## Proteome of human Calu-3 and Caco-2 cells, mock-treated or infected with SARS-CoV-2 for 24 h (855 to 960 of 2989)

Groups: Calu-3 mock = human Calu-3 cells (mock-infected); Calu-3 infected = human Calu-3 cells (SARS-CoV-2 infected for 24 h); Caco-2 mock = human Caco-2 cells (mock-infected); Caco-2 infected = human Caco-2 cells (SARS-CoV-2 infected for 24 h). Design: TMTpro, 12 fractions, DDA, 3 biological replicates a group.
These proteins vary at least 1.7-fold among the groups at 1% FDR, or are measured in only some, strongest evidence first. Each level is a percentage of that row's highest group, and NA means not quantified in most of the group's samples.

{"symbol": "MYO19", "protein": "Unconventional myosin-XIX", "Calu-3 mock": 100, "Calu-3 infected": 39, "Caco-2 mock": 48, "Caco-2 infected": 47}
{"symbol": "PCDH7", "protein": "Protocadherin-7", "Calu-3 mock": 37, "Calu-3 infected": 44, "Caco-2 mock": 100, "Caco-2 infected": 96}
{"symbol": "TESC", "protein": "Calcineurin B homologous protein 3", "Calu-3 mock": 75, "Calu-3 infected": 100, "Caco-2 mock": 41, "Caco-2 infected": 45}
{"symbol": "TK2", "protein": "Thymidine kinase 2, mitochondrial", "Calu-3 mock": 100, "Calu-3 infected": 78, "Caco-2 mock": 38, "Caco-2 infected": 43}
{"symbol": "PPM1L", "protein": "Protein phosphatase 1L", "Calu-3 mock": 100, "Calu-3 infected": 80, "Caco-2 mock": 36, "Caco-2 infected": 36}
{"symbol": "F2RL1", "protein": "Proteinase-activated receptor 2", "Calu-3 mock": 100, "Calu-3 infected": 66, "Caco-2 mock": 33, "Caco-2 infected": 32}
{"symbol": "COL12A1", "protein": "Collagen alpha-1(XII) chain", "Calu-3 mock": 100, "Calu-3 infected": 71, "Caco-2 mock": 41, "Caco-2 infected": 38}
{"symbol": "STAT2", "protein": "Signal transducer and activator of transcription 2", "Calu-3 mock": 40, "Calu-3 infected": 52, "Caco-2 mock": 79, "Caco-2 infected": 100}
{"symbol": "GLG1", "protein": "Golgi apparatus protein 1", "Calu-3 mock": 70, "Calu-3 infected": 40, "Caco-2 mock": 98, "Caco-2 infected": 100}
{"symbol": "ANXA1", "protein": "Annexin A1", "Calu-3 mock": 38, "Calu-3 infected": 100, "Caco-2 mock": 45, "Caco-2 infected": 37}
{"symbol": "CDK2", "protein": "Cyclin-dependent kinase 2", "Calu-3 mock": 41, "Calu-3 infected": 49, "Caco-2 mock": 100, "Caco-2 infected": 91}
{"symbol": "TMEM167A", "protein": "Protein kish-A", "Calu-3 mock": 100, "Calu-3 infected": 85, "Caco-2 mock": 41, "Caco-2 infected": 38}
{"symbol": "SLC41A3", "protein": "Solute carrier family 41 member 3", "Calu-3 mock": 100, "Calu-3 infected": 78, "Caco-2 mock": 41, "Caco-2 infected": 40}
{"symbol": "NTMT1", "protein": "N-terminal Xaa-Pro-Lys N-methyltransferase 1", "Calu-3 mock": 34, "Calu-3 infected": 53, "Caco-2 mock": 85, "Caco-2 infected": 100}
{"symbol": "FKBP11", "protein": "Peptidyl-prolyl cis-trans isomerase FKBP11", "Calu-3 mock": 48, "Calu-3 infected": 40, "Caco-2 mock": 98, "Caco-2 infected": 100}
{"symbol": "MFSD10", "protein": "Major facilitator superfamily domain-containing protein 10", "Calu-3 mock": 100, "Calu-3 infected": 89, "Caco-2 mock": 40, "Caco-2 infected": 42}
{"symbol": "S100A11", "protein": "Protein S100-A11", "Calu-3 mock": 64, "Calu-3 infected": 100, "Caco-2 mock": 27, "Caco-2 infected": 28}
{"symbol": "RSL1D1", "protein": "Ribosomal L1 domain-containing protein 1", "Calu-3 mock": 100, "Calu-3 infected": 74, "Caco-2 mock": 41, "Caco-2 infected": 41}
{"symbol": "PGK1", "protein": "Phosphoglycerate kinase 1", "Calu-3 mock": 34, "Calu-3 infected": 100, "Caco-2 mock": 69, "Caco-2 infected": 64}
{"symbol": "RNF214", "protein": "RING finger protein 214", "Calu-3 mock": 42, "Calu-3 infected": 49, "Caco-2 mock": 100, "Caco-2 infected": 98}
{"symbol": "RNH1", "protein": "Ribonuclease inhibitor", "Calu-3 mock": 30, "Calu-3 infected": 56, "Caco-2 mock": 100, "Caco-2 infected": 99}
{"symbol": "SHMT2", "protein": "Serine hydroxymethyltransferase, mitochondrial", "Calu-3 mock": 100, "Calu-3 infected": 79, "Caco-2 mock": 41, "Caco-2 infected": 43}
{"symbol": "COQ8B", "protein": "Atypical kinase COQ8B, mitochondrial", "Calu-3 mock": 100, "Calu-3 infected": 75, "Caco-2 mock": 40, "Caco-2 infected": 40}
{"symbol": "LAMA1", "protein": "Laminin subunit alpha-1", "Calu-3 mock": 34, "Calu-3 infected": 34, "Caco-2 mock": 100, "Caco-2 infected": 94}
{"symbol": "ADSS2", "protein": "Adenylosuccinate synthetase isozyme 2", "Calu-3 mock": 41, "Calu-3 infected": 63, "Caco-2 mock": 100, "Caco-2 infected": 95}
{"symbol": "TMED7", "protein": "Transmembrane emp24 domain-containing protein 7", "Calu-3 mock": 100, "Calu-3 infected": 79, "Caco-2 mock": 41, "Caco-2 infected": 43}
{"symbol": "SPTLC1", "protein": "Serine palmitoyltransferase 1", "Calu-3 mock": 100, "Calu-3 infected": 67, "Caco-2 mock": 41, "Caco-2 infected": 42}
{"symbol": "DUSP3", "protein": "Dual specificity protein phosphatase 3", "Calu-3 mock": 41, "Calu-3 infected": 61, "Caco-2 mock": 100, "Caco-2 infected": 99}
{"symbol": "ARR3", "protein": "Arrestin-C", "Calu-3 mock": 35, "Calu-3 infected": 40, "Caco-2 mock": 100, "Caco-2 infected": 91}
{"symbol": "TMEM259", "protein": "Membralin", "Calu-3 mock": 100, "Calu-3 infected": 69, "Caco-2 mock": 44, "Caco-2 infected": 38}
{"symbol": "EEF1G", "protein": "Elongation factor 1-gamma", "Calu-3 mock": 37, "Calu-3 infected": 72, "Caco-2 mock": 99, "Caco-2 infected": 100}
{"symbol": "TIPRL", "protein": "TIP41-like protein", "Calu-3 mock": 41, "Calu-3 infected": 71, "Caco-2 mock": 100, "Caco-2 infected": 99}
{"symbol": "YWHAB", "protein": "14-3-3 protein beta/alpha", "Calu-3 mock": 36, "Calu-3 infected": 75, "Caco-2 mock": 100, "Caco-2 infected": 89}
{"symbol": "SLC25A22", "protein": "Mitochondrial glutamate carrier 1", "Calu-3 mock": 100, "Calu-3 infected": 79, "Caco-2 mock": 38, "Caco-2 infected": 40}
{"symbol": "GGPS1", "protein": "Geranylgeranyl pyrophosphate synthase", "Calu-3 mock": 36, "Calu-3 infected": 50, "Caco-2 mock": 82, "Caco-2 infected": 100}
{"symbol": "CS", "protein": "Citrate synthase, mitochondrial", "Calu-3 mock": 100, "Calu-3 infected": 83, "Caco-2 mock": 42, "Caco-2 infected": 42}
{"symbol": "HGD", "protein": "Homogentisate 1,2-dioxygenase", "Calu-3 mock": 42, "Calu-3 infected": 47, "Caco-2 mock": 100, "Caco-2 infected": 98}
{"symbol": "HSPE1", "protein": "10 kDa heat shock protein, mitochondrial", "Calu-3 mock": 100, "Calu-3 infected": 78, "Caco-2 mock": 41, "Caco-2 infected": 41}
{"symbol": "MTHFD1", "protein": "C-1-tetrahydrofolate synthase, cytoplasmic", "Calu-3 mock": 40, "Calu-3 infected": 77, "Caco-2 mock": 100, "Caco-2 infected": 97}
{"symbol": "NUDCD2", "protein": "NudC domain-containing protein 2", "Calu-3 mock": 39, "Calu-3 infected": 69, "Caco-2 mock": 100, "Caco-2 infected": 86}
{"symbol": "GSTA4", "protein": "Glutathione S-transferase A4", "Calu-3 mock": 41, "Calu-3 infected": 48, "Caco-2 mock": 100, "Caco-2 infected": 93}
{"symbol": "ASGR2", "protein": "Asialoglycoprotein receptor 2", "Calu-3 mock": 36, "Calu-3 infected": 39, "Caco-2 mock": 100, "Caco-2 infected": 92}
{"symbol": "SLC4A7", "protein": "Sodium bicarbonate cotransporter 3", "Calu-3 mock": 100, "Calu-3 infected": 93, "Caco-2 mock": 40, "Caco-2 infected": 42}
{"symbol": "AKR1B1", "protein": "Aldo-keto reductase family 1 member B1", "Calu-3 mock": 40, "Calu-3 infected": 100, "Caco-2 mock": 33, "Caco-2 infected": 31}
{"symbol": "CDC34", "protein": "Ubiquitin-conjugating enzyme E2 R1", "Calu-3 mock": 41, "Calu-3 infected": 51, "Caco-2 mock": 100, "Caco-2 infected": 91}
{"symbol": "SUGT1", "protein": "Protein SGT1 homolog", "Calu-3 mock": 41, "Calu-3 infected": 69, "Caco-2 mock": 100, "Caco-2 infected": 100}
{"symbol": "CARS2", "protein": "Probable cysteine--tRNA ligase, mitochondrial", "Calu-3 mock": 49, "Calu-3 infected": 40, "Caco-2 mock": 100, "Caco-2 infected": 95}
{"symbol": "DUSP23", "protein": "Dual specificity protein phosphatase 23", "Calu-3 mock": 41, "Calu-3 infected": 47, "Caco-2 mock": 100, "Caco-2 infected": 89}
{"symbol": "DDT", "protein": "D-dopachrome decarboxylase", "Calu-3 mock": 34, "Calu-3 infected": 90, "Caco-2 mock": 100, "Caco-2 infected": 93}
{"symbol": "NEDD8", "protein": "Ubiquitin-like protein NEDD8", "Calu-3 mock": 40, "Calu-3 infected": 68, "Caco-2 mock": 100, "Caco-2 infected": 94}
{"symbol": "DGKA", "protein": "Diacylglycerol kinase alpha", "Calu-3 mock": 73, "Calu-3 infected": 100, "Caco-2 mock": 42, "Caco-2 infected": 41}
{"symbol": "CPQ", "protein": "Carboxypeptidase Q", "Calu-3 mock": 42, "Calu-3 infected": 34, "Caco-2 mock": 87, "Caco-2 infected": 100}
{"symbol": "CD58", "protein": "Lymphocyte function-associated antigen 3", "Calu-3 mock": 100, "Calu-3 infected": 83, "Caco-2 mock": 40, "Caco-2 infected": 44}
{"symbol": "HMGN4", "protein": "High mobility group nucleosome-binding domain-containing protein 4", "Calu-3 mock": 100, "Calu-3 infected": 64, "Caco-2 mock": 28, "Caco-2 infected": 33}
{"symbol": "KIAA1671", "protein": "Uncharacterized protein KIAA1671", "Calu-3 mock": 100, "Calu-3 infected": 75, "Caco-2 mock": 42, "Caco-2 infected": 42}
{"symbol": "AURKA", "protein": "Aurora kinase A", "Calu-3 mock": 49, "Calu-3 infected": 42, "Caco-2 mock": 100, "Caco-2 infected": 87}
{"symbol": "ERLEC1", "protein": "Endoplasmic reticulum lectin 1", "Calu-3 mock": 100, "Calu-3 infected": 78, "Caco-2 mock": 40, "Caco-2 infected": 43}
{"symbol": "ACP1", "protein": "Low molecular weight phosphotyrosine protein phosphatase", "Calu-3 mock": 40, "Calu-3 infected": 71, "Caco-2 mock": 93, "Caco-2 infected": 100}
{"symbol": "VSIG10", "protein": "V-set and immunoglobulin domain-containing protein 10", "Calu-3 mock": 100, "Calu-3 infected": 72, "Caco-2 mock": 33, "Caco-2 infected": 33}
{"symbol": "ADAM10", "protein": "Disintegrin and metalloproteinase domain-containing protein 10", "Calu-3 mock": 100, "Calu-3 infected": 63, "Caco-2 mock": 43, "Caco-2 infected": 41}
{"symbol": "PYGB", "protein": "Glycogen phosphorylase, brain form", "Calu-3 mock": 40, "Calu-3 infected": 100, "Caco-2 mock": 36, "Caco-2 infected": 35}
{"symbol": "VPS16", "protein": "Vacuolar protein sorting-associated protein 16 homolog", "Calu-3 mock": 42, "Calu-3 infected": 54, "Caco-2 mock": 100, "Caco-2 infected": 95}
{"symbol": "TRAP1", "protein": "Heat shock protein 75 kDa, mitochondrial", "Calu-3 mock": 100, "Calu-3 infected": 78, "Caco-2 mock": 42, "Caco-2 infected": 42}
{"symbol": "PKD2", "protein": "Polycystin-2", "Calu-3 mock": 100, "Calu-3 infected": 83, "Caco-2 mock": 39, "Caco-2 infected": 39}
{"symbol": "FLYWCH2", "protein": "FLYWCH family member 2", "Calu-3 mock": 37, "Calu-3 infected": 43, "Caco-2 mock": 100, "Caco-2 infected": 94}
{"symbol": "TFCP2", "protein": "Alpha-globin transcription factor CP2", "Calu-3 mock": 40, "Calu-3 infected": 50, "Caco-2 mock": 100, "Caco-2 infected": 96}
{"symbol": "CYC1", "protein": "Cytochrome c1, heme protein, mitochondrial", "Calu-3 mock": 100, "Calu-3 infected": 83, "Caco-2 mock": 44, "Caco-2 infected": 42}
{"symbol": "RAPGEF6", "protein": "Rap guanine nucleotide exchange factor 6", "Calu-3 mock": 40, "Calu-3 infected": 100, "Caco-2 mock": 43, "Caco-2 infected": 50}
{"symbol": "HERPUD1", "protein": "Homocysteine-responsive endoplasmic reticulum-resident ubiquitin-like domain member 1 protein", "Calu-3 mock": 100, "Calu-3 infected": 33, "Caco-2 mock": 60, "Caco-2 infected": 57}
{"symbol": "CLDN6", "protein": "Claudin-6", "Calu-3 mock": 100, "Calu-3 infected": 77, "Caco-2 mock": 34, "Caco-2 infected": 35}
{"symbol": "IPMK", "protein": "Inositol polyphosphate multikinase", "Calu-3 mock": 31, "Calu-3 infected": 31, "Caco-2 mock": 100, "Caco-2 infected": 90}
{"symbol": "SMTNL2", "protein": "Smoothelin-like protein 2", "Calu-3 mock": 37, "Calu-3 infected": 41, "Caco-2 mock": 83, "Caco-2 infected": 100}
{"symbol": "IGF2", "protein": "Insulin-like growth factor 2", "Calu-3 mock": 40, "Calu-3 infected": 56, "Caco-2 mock": 100, "Caco-2 infected": 71}
{"symbol": "ACAD9", "protein": "Complex I assembly factor ACAD9, mitochondrial", "Calu-3 mock": 100, "Calu-3 infected": 84, "Caco-2 mock": 40, "Caco-2 infected": 43}
{"symbol": "EHD4", "protein": "EH domain-containing protein 4", "Calu-3 mock": 42, "Calu-3 infected": 54, "Caco-2 mock": 89, "Caco-2 infected": 100}
{"symbol": "PRXL2B", "protein": "Prostamide/prostaglandin F synthase", "Calu-3 mock": 83, "Calu-3 infected": 100, "Caco-2 mock": 40, "Caco-2 infected": 41}
{"symbol": "PSMD5", "protein": "26S proteasome non-ATPase regulatory subunit 5", "Calu-3 mock": 41, "Calu-3 infected": 65, "Caco-2 mock": 100, "Caco-2 infected": 95}
{"symbol": "SERPINE2", "protein": "Glia-derived nexin", "Calu-3 mock": 100, "Calu-3 infected": 52, "Caco-2 mock": 40, "Caco-2 infected": 32}
{"symbol": "CXXC5", "protein": "CXXC-type zinc finger protein 5", "Calu-3 mock": 27, "Calu-3 infected": 14, "Caco-2 mock": 100, "Caco-2 infected": 58}
{"symbol": "CD63", "protein": "CD63 antigen", "Calu-3 mock": 100, "Calu-3 infected": 51, "Caco-2 mock": 36, "Caco-2 infected": 37}
{"symbol": "INPP4B", "protein": "Inositol polyphosphate 4-phosphatase type II", "Calu-3 mock": 58, "Calu-3 infected": 100, "Caco-2 mock": 41, "Caco-2 infected": 41}
{"symbol": "HMGB1", "protein": "High mobility group protein B1", "Calu-3 mock": 33, "Calu-3 infected": 84, "Caco-2 mock": 100, "Caco-2 infected": 95}
{"symbol": "SLC7A8", "protein": "Large neutral amino acids transporter small subunit 2", "Calu-3 mock": 31, "Calu-3 infected": 29, "Caco-2 mock": 94, "Caco-2 infected": 100}
{"symbol": "SMDT1", "protein": "Essential MCU regulator, mitochondrial", "Calu-3 mock": 100, "Calu-3 infected": 77, "Caco-2 mock": 44, "Caco-2 infected": 42}
{"symbol": "PFDN4", "protein": "Prefoldin subunit 4", "Calu-3 mock": 32, "Calu-3 infected": 68, "Caco-2 mock": 100, "Caco-2 infected": 87}
{"symbol": "MSL3", "protein": "MSL complex subunit 3", "Calu-3 mock": 100, "Calu-3 infected": 74, "Caco-2 mock": 41, "Caco-2 infected": 40}
{"symbol": "PCYT2", "protein": "Ethanolamine-phosphate cytidylyltransferase", "Calu-3 mock": 42, "Calu-3 infected": 59, "Caco-2 mock": 100, "Caco-2 infected": 97}
{"symbol": "THUMPD3", "protein": "tRNA (guanine(6)-N(2))-methyltransferase THUMP3", "Calu-3 mock": 41, "Calu-3 infected": 66, "Caco-2 mock": 95, "Caco-2 infected": 100}
{"symbol": "UBE2E2", "protein": "Ubiquitin-conjugating enzyme E2 E2", "Calu-3 mock": 37, "Calu-3 infected": 42, "Caco-2 mock": 91, "Caco-2 infected": 100}
{"symbol": "MAK16", "protein": "Protein MAK16 homolog", "Calu-3 mock": 100, "Calu-3 infected": 75, "Caco-2 mock": 39, "Caco-2 infected": 43}
{"symbol": "UBL5", "protein": "Ubiquitin-like protein 5", "Calu-3 mock": 63, "Calu-3 infected": 40, "Caco-2 mock": 100, "Caco-2 infected": 91}
{"symbol": "ERCC4", "protein": "DNA repair endonuclease XPF", "Calu-3 mock": 95, "Calu-3 infected": 100, "Caco-2 mock": 45, "Caco-2 infected": 41}
{"symbol": "DHDDS", "protein": "Dehydrodolichyl diphosphate synthase complex subunit DHDDS", "Calu-3 mock": 100, "Calu-3 infected": 75, "Caco-2 mock": 44, "Caco-2 infected": 42}
{"symbol": "MIGA1", "protein": "Mitoguardin 1", "Calu-3 mock": 100, "Calu-3 infected": 73, "Caco-2 mock": 40, "Caco-2 infected": 38}
{"symbol": "SAMHD1", "protein": "Deoxynucleoside triphosphate triphosphohydrolase SAMHD1", "Calu-3 mock": 41, "Calu-3 infected": 60, "Caco-2 mock": 70, "Caco-2 infected": 100}
{"symbol": "SFN", "protein": "14-3-3 protein sigma", "Calu-3 mock": 36, "Calu-3 infected": 100, "Caco-2 mock": 43, "Caco-2 infected": 44}
{"symbol": "PURB", "protein": "Transcriptional regulator protein Pur-beta", "Calu-3 mock": 76, "Calu-3 infected": 100, "Caco-2 mock": 38, "Caco-2 infected": 40}
{"symbol": "CORO1B", "protein": "Coronin-1B", "Calu-3 mock": 40, "Calu-3 infected": 58, "Caco-2 mock": 100, "Caco-2 infected": 96}
{"symbol": "LPGAT1", "protein": "Acyl-CoA:lysophosphatidylglycerol acyltransferase 1", "Calu-3 mock": 100, "Calu-3 infected": 83, "Caco-2 mock": 42, "Caco-2 infected": 46}
{"symbol": "RPAP3", "protein": "RNA polymerase II-associated protein 3", "Calu-3 mock": 42, "Calu-3 infected": 57, "Caco-2 mock": 100, "Caco-2 infected": 99}
{"symbol": "NT5DC3", "protein": "5'-nucleotidase domain-containing protein 3", "Calu-3 mock": 100, "Calu-3 infected": 87, "Caco-2 mock": 43, "Caco-2 infected": 41}
{"symbol": "CTSZ", "protein": "Cathepsin Z", "Calu-3 mock": 100, "Calu-3 infected": 70, "Caco-2 mock": 39, "Caco-2 infected": 42}
{"symbol": "HIP1R", "protein": "Huntingtin-interacting protein 1-related protein", "Calu-3 mock": 69, "Calu-3 infected": 100, "Caco-2 mock": 37, "Caco-2 infected": 38}
{"symbol": "OTUB1", "protein": "Ubiquitin thioesterase OTUB1", "Calu-3 mock": 40, "Calu-3 infected": 61, "Caco-2 mock": 100, "Caco-2 infected": 92}
{"symbol": "UBE2G1", "protein": "Ubiquitin-conjugating enzyme E2 G1", "Calu-3 mock": 39, "Calu-3 infected": 55, "Caco-2 mock": 100, "Caco-2 infected": 83}
{"symbol": "NCAPH", "protein": "Condensin complex subunit 2", "Calu-3 mock": 42, "Calu-3 infected": 59, "Caco-2 mock": 100, "Caco-2 infected": 96}